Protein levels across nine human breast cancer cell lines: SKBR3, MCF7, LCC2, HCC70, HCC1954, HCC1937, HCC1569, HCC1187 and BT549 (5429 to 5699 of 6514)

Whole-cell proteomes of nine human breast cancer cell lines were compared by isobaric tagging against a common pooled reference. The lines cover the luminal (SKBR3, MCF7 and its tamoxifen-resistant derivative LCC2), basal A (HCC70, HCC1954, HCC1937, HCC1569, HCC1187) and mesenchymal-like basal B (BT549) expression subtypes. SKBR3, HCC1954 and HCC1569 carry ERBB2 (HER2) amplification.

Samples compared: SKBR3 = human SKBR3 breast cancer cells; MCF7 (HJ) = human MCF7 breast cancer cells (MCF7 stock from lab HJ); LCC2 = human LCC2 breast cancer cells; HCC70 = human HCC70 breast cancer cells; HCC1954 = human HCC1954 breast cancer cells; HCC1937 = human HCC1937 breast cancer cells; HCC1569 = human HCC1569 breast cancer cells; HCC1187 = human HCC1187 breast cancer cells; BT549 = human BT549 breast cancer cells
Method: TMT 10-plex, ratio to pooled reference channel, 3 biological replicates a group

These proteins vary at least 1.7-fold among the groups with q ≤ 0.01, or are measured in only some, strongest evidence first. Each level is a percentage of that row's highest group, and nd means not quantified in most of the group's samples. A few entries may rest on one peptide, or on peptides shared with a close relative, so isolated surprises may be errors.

symbol	name	SKBR3	MCF7 (HJ)	LCC2	HCC70	HCC1954	HCC1937	HCC1569	HCC1187	BT549
PHF1	PHD finger protein 1	56	76	77	81	63	54	83	66	100
BRF2	Transcription factor IIIB 50 kDa subunit	33	35	54	29	42	42	100	61	82
MEGF6	Multiple epidermal growth factor-like domains protein 6	38	37	39	45	47	52	39	60	100
WDR45	WD repeat domain phosphoinositide-interacting protein 4	100	63	81	50	73	62	63	89	86
TLE4	Transducin-like enhancer protein 4	40	47	33	55	35	37	40	64	100
IDS	Iduronate 2-sulfatase	67	55	87	75	100	58	46	43	57
BCL7C	B-cell CLL/lymphoma 7 protein family member C	61	73	63	100	70	70	81	47	62
MRPL57	Large ribosomal subunit protein mL63	100	77	84	57	68	53	67	67	65
KATNAL2	Katanin p60 ATPase-containing subunit A-like 2	77	66	66	93	50	62	48	79	100
MED13	Mediator of RNA polymerase II transcription subunit 13	54	100	79	66	84	64	57	62	55
GATAD2A	Transcriptional repressor p66-alpha	67	100	91	75	68	72	81	91	56
VAMP3	Vesicle-associated membrane protein 3	46	58	49	71	71	64	59	63	100
CHAC2	Glutathione-specific gamma-glutamylcyclotransferase 2	86	61	100	79	91	83	52	94	75
BOD1	Biorientation of chromosomes in cell division protein 1	54	100	99	50	51	60	66	66	89
GGA3	ADP-ribosylation factor-binding protein GGA3	100	67	69	69	74	67	63	56	62
RIC8B	Chaperone Ric-8B	57	65	100	44	52	40	61	60	74
B3GNT2	N-acetyllactosaminide beta-1,3-N-acetylglucosaminyltransferase 2	99	76	93	92	89	73	55	100	68
SDF2	Stromal cell-derived factor 2	94	71	58	74	97	100	98	78	78
MIGA1	Mitoguardin 1	96	53	62	100	51	67	68	50	96
ZFP64	Zinc finger protein 64	100	83	68	70	73	69	99	77	56
CHM	Rab proteins geranylgeranyltransferase component A 1	63	58	53	85	65	71	60	77	100
IKZF5	Zinc finger protein Pegasus	61	64	51	61	55	96	100	63	65
COG7	Conserved oligomeric Golgi complex subunit 7	84	100	86	81	72	55	65	68	56
PAOX	Peroxisomal N(1)-acetyl-spermine/spermidine oxidase	52	70	48	75	52	100	78	39	64
NUBP1	Cytosolic Fe-S cluster assembly factor NUBP1	78	100	93	88	80	63	56	61	61
C9orf72	Guanine nucleotide exchange factor C9orf72	100	68	66	82	44	66	73	75	95
ALG13	UDP-N-acetylglucosamine transferase subunit ALG13	72	100	100	58	59	49	53	48	58
CHMP1A	Charged multivesicular body protein 1a	56	100	79	92	85	87	79	69	64
SLC25A11	Mitochondrial 2-oxoglutarate/malate carrier protein	100	69	71	61	56	70	90	57	81
RCHY1	RING finger and CHY zinc finger domain-containing protein 1	100	58	79	56	80	52	64	92	62
STON2	Stonin-2	75	73	40	100	54	83	53	84	91
NDUFS3	NADH dehydrogenase [ubiquinone] iron-sulfur protein 3, mitochondrial	100	66	78	57	63	58	65	68	69
KANSL3	KAT8 regulatory NSL complex subunit 3	51	68	71	63	74	75	100	87	59
MTF2	Metal-response element-binding transcription factor 2	71	57	72	100	95	83	59	95	78
ANGEL2	Protein angel homolog 2	97	51	66	65	60	53	100	83	69
OVOL1	Putative transcription factor Ovo-like 1	81	100	90	65	58	77	81	64	41
MKKS	Molecular chaperone MKKS	87	72	63	57	66	80	100	51	70
SLITRK6	SLIT and NTRK-like protein 6	35	100	45	44	53	52	46	39	39
CNKSR1	Connector enhancer of kinase suppressor of ras 1	67	71	54	100	76	71	43	55	33
S100PBP	S100P-binding protein	77	82	51	92	76	58	100	94	83
DR1	Protein Dr1	70	57	72	92	82	100	72	64	84
COPRS	Coordinator of PRMT5 and differentiation stimulator	57	66	86	51	100	91	60	54	84
TTC9C	Tetratricopeptide repeat protein 9C	54	64	55	59	50	61	66	100	70
WDR37	WD repeat-containing protein 37	60	84	61	100	60	53	62	70	59
FN3KRP	Ketosamine-3-kinase	97	86	86	76	100	84	80	89	57
INPP5K	Inositol polyphosphate 5-phosphatase K	100	66	58	80	60	63	86	76	82
USP54	Ubiquitin carboxyl-terminal hydrolase 54	77	64	69	82	60	54	58	100	74
SGSH	N-sulphoglucosamine sulphohydrolase	100	90	84	76	56	61	69	86	47
TOR2A	torsin family 2, member A	70	97	61	100	78	53	54	50	58
CISD1	CDGSH iron-sulfur domain-containing protein 1	72	99	100	65	62	54	61	58	91
NBEAL1	Neurobeachin-like protein 1	87	69	69	100	62	64	70	56	56
NMNAT1	Nicotinamide/nicotinic acid mononucleotide adenylyltransferase 1	92	92	53	94	78	65	85	95	100
PKIG	cAMP-dependent protein kinase inhibitor gamma	33	32	32	30	31	32	100	40	56
ENTPD5	Nucleoside diphosphate phosphatase ENTPD5	56	86	73	100	70	78	57	84	76
PRKAG1	5'-AMP-activated protein kinase subunit gamma-1	64	100	74	71	67	56	59	64	55
CDC42SE1	CDC42 small effector protein 1	100	40	62	38	30	27	31	48	57
DECR2	Peroxisomal 2,4-dienoyl-CoA reductase [(3E)-enoyl-CoA-producing]	99	92	80	65	58	58	100	79	78
AP5M1	AP-5 complex subunit mu-1	91	63	100	65	61	84	53	60	50
GAMT	Guanidinoacetate N-methyltransferase	57	41	100	34	41	48	61	49	47
RMND5A	E3 ubiquitin-protein transferase RMND5A	61	57	68	74	82	100	65	76	58
METTL25	Probable methyltransferase-like protein 25	57	65	100	56	56	45	39	43	45
DENND11	DENN domain-containing protein 11	100	62	65	95	60	54	71	64	53
FBH1	F-box DNA helicase 1	54	86	100	85	60	58	66	74	67
DTNB	Dystrobrevin beta	100	51	67	79	52	68	66	51	51
CNOT8	CCR4-NOT transcription complex subunit 8	88	52	73	100	83	79	57	50	42
COMMD4	COMM domain-containing protein 4	82	100	92	88	83	85	74	51	84
SPRYD3	SPRY domain-containing protein 3	100	59	57	62	49	67	51	45	54
AQP3	Aquaporin-3	100	34	37	43	32	49	35	37	34
CDK16	Cyclin-dependent kinase 16	68	65	70	58	100	76	89	56	76
NFKBIZ	NF-kappa-B inhibitor zeta	32	32	31	31	43	43	35	31	100
ACTR5	Actin-related protein 5	100	61	64	62	61	66	98	57	56
SNX29	Sorting nexin-29	92	100	65	87	56	65	60	61	66
RAB19	Ras-related protein Rab-19	100	58	69	55	57	62	49	99	40
IFI27L2	Interferon alpha-inducible protein 27-like protein 2	42	59	81	53	64	100	55	35	80
NOM1	Nucleolar MIF4G domain-containing protein 1	74	71	74	57	92	73	100	56	96
NPM3	Nucleoplasmin-3	85	70	80	57	44	71	77	70	100
FOCAD	Focadhesin	100	66	58	87	75	71	62	64	85
CISD3	CDGSH iron sulfur domain 3	100	60	85	44	58	61	63	38	40
HDAC4	Histone deacetylase 4	57	71	70	83	67	52	85	100	67
C11orf54	Ester hydrolase C11orf54	100	56	58	63	88	100	74	88	70
MRPS6	Small ribosomal subunit protein bS6m	100	69	65	57	76	66	79	67	81
SLC25A22	Mitochondrial glutamate carrier 1	95	62	63	56	66	60	59	100	78
ZC3H12C	Probable ribonuclease ZC3H12C	41	42	38	42	69	73	44	100	81
C11orf57	chromosome 11 open reading frame 57	76	51	48	54	60	93	81	100	76
PMM1	Phosphomannomutase 1	71	87	81	57	100	60	81	58	64
STARD3NL	STARD3 N-terminal-like protein	47	45	44	43	34	47	43	64	100
MMTAG2	Multiple myeloma tumor-associated protein 2	78	72	75	79	79	67	61	100	57
CCDC149	Coiled-coil domain-containing protein 149	58	90	100	60	54	52	64	60	77
ZMYND11	Zinc finger MYND domain-containing protein 11	68	73	75	100	67	53	74	67	63
NXT1	NTF2-related export protein 1	83	71	79	49	65	86	100	84	92
TTC7B	Tetratricopeptide repeat protein 7B	48	71	70	44	63	49	77	100	96
FAM169A	Soluble lamin-associated protein of 75 kDa	87	75	93	55	100	87	90	53	58
GSTM4	Glutathione S-transferase Mu 4	100	40	76	49	58	74	58	41	43
CTDSP1	Carboxy-terminal domain RNA polymerase II polypeptide A small phosphatase 1	100	70	92	87	57	46	64	50	58
PAXX	Protein PAXX	97	100	69	80	68	74	69	57	74
MAN1C1	Mannosyl-oligosaccharide 1,2-alpha-mannosidase IC	100	99	56	71	49	49	35	48	42
NOL3	Nucleolar protein 3	95	100	96	76	68	72	63	42	68
GTF3C2	General transcription factor 3C polypeptide 2	77	84	70	73	71	60	100	75	56
EEFSEC	Selenocysteine-specific elongation factor	79	92	93	100	75	78	87	55	69
CHCHD2	Coiled-coil-helix-coiled-coil-helix domain-containing protein 2	88	77	50	100	90	82	90	84	83
ABHD6	Monoacylglycerol lipase ABHD6	75	57	55	83	79	95	65	72	100
SUMO1	Small ubiquitin-related modifier 1	71	75	74	62	57	78	100	72	61
GAS8	Dynein regulatory complex subunit 4	48	100	82	53	87	100	72	58	60
BICRAL	BRD4-interacting chromatin-remodeling complex-associated protein-like	59	67	74	74	55	67	100	51	50
LRCH4	Leucine-rich repeat and calponin homology domain-containing protein 4	83	66	64	100	68	62	60	88	53
RGP1	RAB6A-GEF complex partner protein 2	56	52	52	73	100	70	56	66	79
SIRT7	NAD-dependent protein deacetylase sirtuin-7	81	100	78	75	67	61	43	63	54
TMEM222	Transmembrane protein 222	56	81	51	100	50	59	55	66	82
GCNT2	N-acetyllactosaminide beta-1,6-N-acetylglucosaminyl-transferase	100	30	34	50	94	59	43	49	100
XRCC4	DNA repair protein XRCC4	61	86	80	66	58	61	94	68	100
SEC61G	Protein transport protein Sec61 subunit gamma	56	52	48	75	58	62	80	77	100
PRR3	Proline-rich protein 3	42	42	100	46	50	42	52	72	73
CAAP1	Caspase activity and apoptosis inhibitor 1	78	82	75	54	72	73	75	80	100
SUV39H1	suppressor of variegation 3-9 homolog 1 (Drosophila)	58	61	90	51	100	71	66	56	77
TNRC6A	Trinucleotide repeat-containing gene 6A protein	55	93	86	55	100	71	67	88	75
TIMM8A	translocase of inner mitochondrial membrane 8 homolog A (yeast)	72	70	81	59	68	56	71	65	100
POC5	Centrosomal protein POC5	52	77	67	57	69	61	69	72	100
TMEM143	Transmembrane protein 143	69	66	59	100	41	60	49	36	32
PPTC7	Protein phosphatase PTC7 homolog	97	45	64	63	63	48	100	53	57
METTL6	tRNA N(3)-cytidine methyltransferase METTL6	74	78	100	64	65	76	61	52	72
USP38	Ubiquitin carboxyl-terminal hydrolase 38	86	79	100	54	64	92	53	62	64
MBD1	Methyl-CpG-binding domain protein 1	63	72	65	76	62	53	78	100	70
FDX1	Adrenodoxin, mitochondrial	100	70	57	64	50	76	56	75	67
AAMDC	Mth938 domain-containing protein	66	89	69	68	55	57	100	83	65
NUDT14	Uridine diphosphate glucose pyrophosphatase NUDT14	47	100	64	79	45	55	63	62	55
HBP1	HMG box-containing protein 1	69	98	74	85	49	60	99	100	62
FRY	Protein furry homolog	100	34	44	52	40	60	50	48	43
DUS3L	tRNA-dihydrouridine(47) synthase [NAD(P)(+)]-like	81	55	75	57	100	85	77	70	89
MRPL46	Large ribosomal subunit protein mL46	100	86	88	64	75	55	83	64	64
POLL	DNA polymerase lambda	59	94	100	75	50	51	65	63	72
C2CD2L	Phospholipid transfer protein C2CD2L	100	79	86	57	63	62	73	70	88
PRADC1	Protease-associated domain-containing protein 1	49	100	62	67	49	50	77	43	44
NDUFB6	NADH dehydrogenase [ubiquinone] 1 beta subcomplex subunit 6	100	71	70	65	57	65	70	61	63
IFT57	Intraflagellar transport protein 57 homolog	76	97	98	79	68	68	100	52	94
C5orf22	UPF0489 protein C5orf22	95	92	78	100	98	75	55	80	66
RAD51B	DNA repair protein RAD51 homolog 2	54	84	100	74	91	82	70	61	74
UBQLN2	Ubiquilin-2	53	67	81	83	77	65	61	100	65
YJU2	Splicing factor YJU2	74	100	96	54	79	68	63	70	68
MAP2K5	Dual specificity mitogen-activated protein kinase kinase 5	80	77	89	68	72	76	100	85	47
SLC35D2	Nucleotide sugar transporter SLC35D2	69	70	52	54	100	66	87	80	67
SERPINB7	Serpin B7	45	52	47	58	64	100	67	55	80
ALKBH3	Alpha-ketoglutarate-dependent dioxygenase alkB homolog 3	87	63	67	51	74	87	37	100	68
PLPP6	Polyisoprenoid diphosphate/phosphate phosphohydrolase PLPP6	54	86	67	93	100	58	53	57	47
BLOC1S4	Biogenesis of lysosome-related organelles complex 1 subunit 4	48	83	100	74	87	70	67	84	59
KIAA0930	Uncharacterized protein KIAA0930	64	49	60	85	65	68	79	100	64
NME7	Nucleoside diphosphate kinase homolog 7	55	56	71	59	77	59	66	61	100
EEF1AKMT1	EEF1A lysine methyltransferase 1	42	100	100	44	61	61	65	97	95
TMEM115	Transmembrane protein 115	67	75	60	57	73	77	50	74	100
ASTE1	Single-strand DNA endonuclease ASTE1	52	83	93	100	73	81	93	58	70
SH2B2	SH2B adapter protein 2	39	34	32	36	34	35	42	100	37
ADO	2-aminoethanethiol dioxygenase	58	51	66	47	52	44	54	100	52
MAFK	Transcription factor MafK	77	52	50	94	100	61	56	52	57
C3orf38	Uncharacterized protein C3orf38	74	100	87	55	79	83	70	73	86
MRPL10	Large ribosomal subunit protein uL10m	92	72	100	59	75	67	71	63	56
ZNF263	Zinc finger protein 263	48	92	94	63	61	45	100	47	89
HSCB	Iron-sulfur cluster co-chaperone protein HscB	90	100	84	69	68	64	60	52	74
SLC35B2	Adenosine 3'-phospho 5'-phosphosulfate transporter 1	71	67	80	72	63	75	100	57	93
PWWP2B	PWWP domain-containing protein 2B	100	66	64	55	58	79	54	57	44
SLC9A1	Sodium/hydrogen exchanger 1	80	92	61	100	68	69	59	58	59
TXNL4B	Thioredoxin-like protein 4B	50	83	97	57	100	78	70	52	61
NAT14	Probable N-acetyltransferase 14	56	70	60	78	54	79	58	57	100
RTKN2	Rhotekin-2	80	35	53	50	100	36	35	49	59
NR3C2	Mineralocorticoid receptor	53	30	31	60	45	36	100	66	34
FNIP1	Folliculin-interacting protein 1	56	77	81	55	67	66	66	70	100
PHF20	PHD finger protein 20	100	49	57	48	49	50	83	55	53
TPP1	Tripeptidyl-peptidase 1	100	69	78	68	62	68	91	91	56
DNAJB9	DnaJ homolog subfamily B member 9	69	67	46	52	43	49	95	68	100
MRPS12	Small ribosomal subunit protein uS12m	100	74	69	61	76	56	64	68	64
CHST14	Carbohydrate sulfotransferase 14	96	91	99	82	64	87	100	52	79
MTCH1	Mitochondrial carrier homolog 1	56	57	61	64	59	51	100	63	64
TMEM38B	Trimeric intracellular cation channel type B	100	91	79	85	82	70	69	57	50
PLD2	Phospholipase D2	96	56	64	100	71	73	79	82	67
TYK2	Non-receptor tyrosine-protein kinase TYK2	65	89	59	81	57	64	68	100	71
MAST3	Microtubule-associated serine/threonine-protein kinase 3	45	86	76	53	58	60	74	100	62
ELF2	ETS-related transcription factor Elf-2	66	80	86	63	67	86	64	100	55
DPY19L3	Protein C-mannosyl-transferase DPY19L3	56	100	78	65	55	47	72	77	84
HACD3	Very-long-chain (3R)-3-hydroxyacyl-CoA dehydratase 3	61	100	72	63	60	55	74	70	57
CEBPD	CCAAT/enhancer-binding protein delta	17	17	13	49	20	28	21	58	100
SNX25	Sorting nexin-25	51	50	75	64	41	53	53	51	100
SYTL1	Synaptotagmin-like protein 1	96	81	82	100	66	78	51	61	43
KGD4	Alpha-ketoglutarate dehydrogenase component 4	100	68	66	56	55	55	55	58	64
MAD2L1	Mitotic spindle assembly checkpoint protein MAD2A	70	75	81	57	83	67	100	73	85
SHOC2	Leucine-rich repeat protein SHOC-2	65	71	100	62	65	50	70	83	63
PRKD3	Serine/threonine-protein kinase D3	46	35	74	77	56	60	100	92	86
BARD1	BRCA1-associated RING domain protein 1	65	82	94	100	79	54	84	67	69
TMED1	Transmembrane emp24 domain-containing protein 1	56	68	63	67	53	71	100	69	97
SBNO2	Protein strawberry notch homolog 2	83	77	75	100	66	56	57	78	64
PTGR2	Prostaglandin reductase 2	61	100	81	72	54	89	79	57	72
SREBF2	Sterol regulatory element-binding protein 2	62	54	52	93	61	74	96	100	72
RBL2	Retinoblastoma-like protein 2	69	79	79	98	49	83	100	63	76
HAUS2	HAUS augmin-like complex subunit 2	55	67	66	83	73	65	64	100	85
SAV1	Protein salvador homolog 1	66	50	67	69	90	100	68	71	63
TRAPPC6A	Trafficking protein particle complex subunit 6A	72	100	80	83	58	44	96	68	50
NAA16	N-alpha-acetyltransferase 16, NatA auxiliary subunit	100	78	99	71	84	58	78	89	62
ARHGEF4	Rho guanine nucleotide exchange factor 4	75	44	39	100	91	80	56	55	39
CASD1	N-acetylneuraminate (7)9-O-acetyltransferase	100	49	60	56	49	47	49	59	55
SLF2	SMC5-SMC6 complex localization factor protein 2	50	78	88	69	80	69	82	82	100
PYROXD1	Pyridine nucleotide-disulfide oxidoreductase domain-containing protein 1	70	60	100	100	55	69	94	93	95
PDE8B	High affinity cAMP-specific and IBMX-insensitive 3',5'-cyclic phosphodiesterase 8B	100	26	46	86	40	49	69	82	57
VGLL4	Transcription cofactor vestigial-like protein 4	66	75	77	76	73	73	69	100	53
TRPT1	tRNA 2'-phosphotransferase 1	100	76	65	80	56	68	69	64	58
RTL10	Protein Bop	84	45	82	73	84	100	96	72	73
OGFOD2	2-oxoglutarate and iron-dependent oxygenase domain-containing protein 2	87	95	82	100	68	86	94	51	67
RAB9A	Ras-related protein Rab-9A	62	74	58	58	66	68	56	69	100
ZNF750	Zinc finger protein 750	100	39	46	48	43	43	38	93	38
MRTFA	Myocardin-related transcription factor A	52	53	69	71	75	100	59	72	64
TMA16	Translation machinery-associated protein 16	66	85	100	74	64	85	81	55	77
NID2	Nidogen-2	34	30	32	32	35	43	33	100	59
GSTA4	Glutathione S-transferase A4	53	38	41	47	40	38	82	100	63
PTP4A3	Protein tyrosine phosphatase type IVA 3	33	36	40	28	29	40	100	56	34
GGNBP2	gametogenetin binding protein 2	57	65	80	66	100	99	65	79	74
ZNF724	Zinc finger protein 724	31	86	100	78	91	51	63	66	52
ARL2BP	ADP-ribosylation factor-like protein 2-binding protein	59	55	57	75	83	100	49	53	91
SLC29A3	Equilibrative nucleoside transporter 3	55	100	78	41	48	57	38	48	39
SIDT2	SID1 transmembrane family member 2	100	63	64	63	45	58	83	60	58
ATP5L	ATP synthase, H+ transporting, mitochondrial Fo complex, subunit G	100	82	92	68	75	53	89	69	82
BLM	RecQ-like DNA helicase BLM	59	62	67	58	58	53	100	61	58
SPIRE2	Protein spire homolog 2	52	52	53	83	58	100	77	69	64
SDHC	Succinate dehydrogenase cytochrome b560 subunit, mitochondrial	100	69	59	77	50	66	92	79	60
SLC30A7	Zinc transporter 7	75	51	57	95	87	100	72	55	95
WDR53	WD repeat-containing protein 53	59	51	51	64	68	100	48	48	66
IRF2	Interferon regulatory factor 2	53	56	62	77	62	75	100	88	75
KYAT1	Kynurenine--oxoglutarate transaminase 1	62	80	57	83	64	68	100	53	96
CBX7	Chromobox protein homolog 7	33	66	39	100	44	62	93	46	79
RGS3	Regulator of G-protein signaling 3	100	56	65	85	83	69	53	56	51
AFTPH	Aftiphilin	90	87	100	92	90	88	72	71	56
CTDSPL	CTD small phosphatase-like protein	93	38	57	97	87	100	69	61	93
B3GLCT	Beta-1,3-glucosyltransferase	55	55	73	80	64	72	83	70	100
TEAD4	Transcriptional enhancer factor TEF-3	100	44	56	62	74	78	59	70	42
TLE2	Transducin-like enhancer protein 2	81	55	58	70	58	71	100	37	38
SP4	Transcription factor Sp4	47	47	38	98	36	50	100	70	52
MYSM1	Deubiquitinase MYSM1	83	61	66	96	62	66	62	100	56
NR2C2AP	Nuclear receptor 2C2-associated protein	53	100	90	73	63	54	68	53	50
FAM20C	Extracellular serine/threonine protein kinase FAM20C	44	46	55	100	64	65	42	70	60
SPRYD7	SPRY domain-containing protein 7	100	76	77	63	84	66	69	57	94
AKR1C1	Aldo-keto reductase family 1 member C1	36	43	30	100	41	44	32	31	32
NINJ1	Ninjurin-1	100	99	81	57	47	64	63	85	40
ALOX15	Polyunsaturated fatty acid lipoxygenase ALOX15	31	58	100	32	81	28	30	38	25
ALG11	GDP-Man:Man(3)GlcNAc(2)-PP-Dol alpha-1,2-mannosyltransferase	97	60	58	80	75	53	76	100	89
CDPF1	Cysteine-rich DPF motif domain-containing protein 1	99	55	47	42	35	57	69	48	100
FARP2	FERM, ARHGEF and pleckstrin domain-containing protein 2	71	100	77	89	81	56	83	85	68
AKT2	RAC-beta serine/threonine-protein kinase	100	84	75	59	74	59	56	68	61
FAM117A	Protein FAM117A	37	77	100	47	77	68	90	80	41
AMZ2	archaelysin family metallopeptidase 2	69	99	89	68	76	100	77	53	61
TCEANC2	Transcription elongation factor A N-terminal and central domain-containing protein 2	60	60	54	100	52	55	63	69	58
MRS2	Magnesium transporter MRS2 homolog, mitochondrial	100	57	56	51	56	66	52	87	59
YJU2B	Probable splicing factor YJU2B	47	54	59	58	51	65	58	100	62
NCDN	Neurochondrin	82	75	72	68	54	67	100	70	90
TRAPPC6B	Trafficking protein particle complex subunit 6B	71	87	100	89	83	95	55	87	70
ZNF121	Zinc finger protein 121	64	44	57	61	51	57	100	92	62
TATDN2	3'-5' RNA nuclease TATDN2	73	48	64	51	59	59	59	87	100
LYRM1	LYR motif-containing protein 1	95	100	87	61	65	70	51	74	72
NSUN3	tRNA (cytosine(34)-C(5))-methyltransferase, mitochondrial	64	67	77	73	51	61	100	56	54
PLEK	Pleckstrin	40	43	47	35	43	41	100	42	74
RBAK	RB-associated KRAB zinc finger protein	100	97	65	81	54	57	64	67	59
CPAP	Centrosomal P4.1-associated protein	55	59	82	59	75	65	64	72	100
BTN2A1	Butyrophilin subfamily 2 member A1	50	60	46	60	74	55	53	71	100
PCMTD1	Protein-L-isoaspartate O-methyltransferase domain-containing protein 1	75	90	84	79	53	59	100	57	65
ARL8A	ADP-ribosylation factor-like protein 8A	70	74	74	74	63	52	71	100	70
PURB	Transcriptional regulator protein Pur-beta	98	68	55	100	59	58	57	88	57
RHOU	Rho-related GTP-binding protein RhoU	100	66	50	39	35	43	56	51	62
ITPKB	Inositol-trisphosphate 3-kinase B	69	61	81	88	69	64	100	91	45
CHRAC1	Chromatin accessibility complex protein 1	59	97	76	83	54	93	100	61	84
ROGDI	Protein rogdi homolog	83	100	79	88	70	54	51	68	56
NDUFA5	NADH dehydrogenase [ubiquinone] 1 alpha subcomplex subunit 5	100	61	73	57	63	57	70	66	69
CDK19	Cyclin-dependent kinase 19	61	100	64	78	56	54	85	63	66
PPP1R3D	Protein phosphatase 1 regulatory subunit 3D	100	92	64	69	84	62	63	49	50
CORO2B	Coronin-2B	36	40	37	36	39	60	41	100	58
CCNB2	G2/mitotic-specific cyclin-B2	57	56	67	71	100	71	70	61	57
KLC1	Kinesin light chain 1	57	93	73	63	59	77	47	76	100
TYW5	tRNA wybutosine-synthesizing protein 5	86	83	100	70	69	86	75	67	57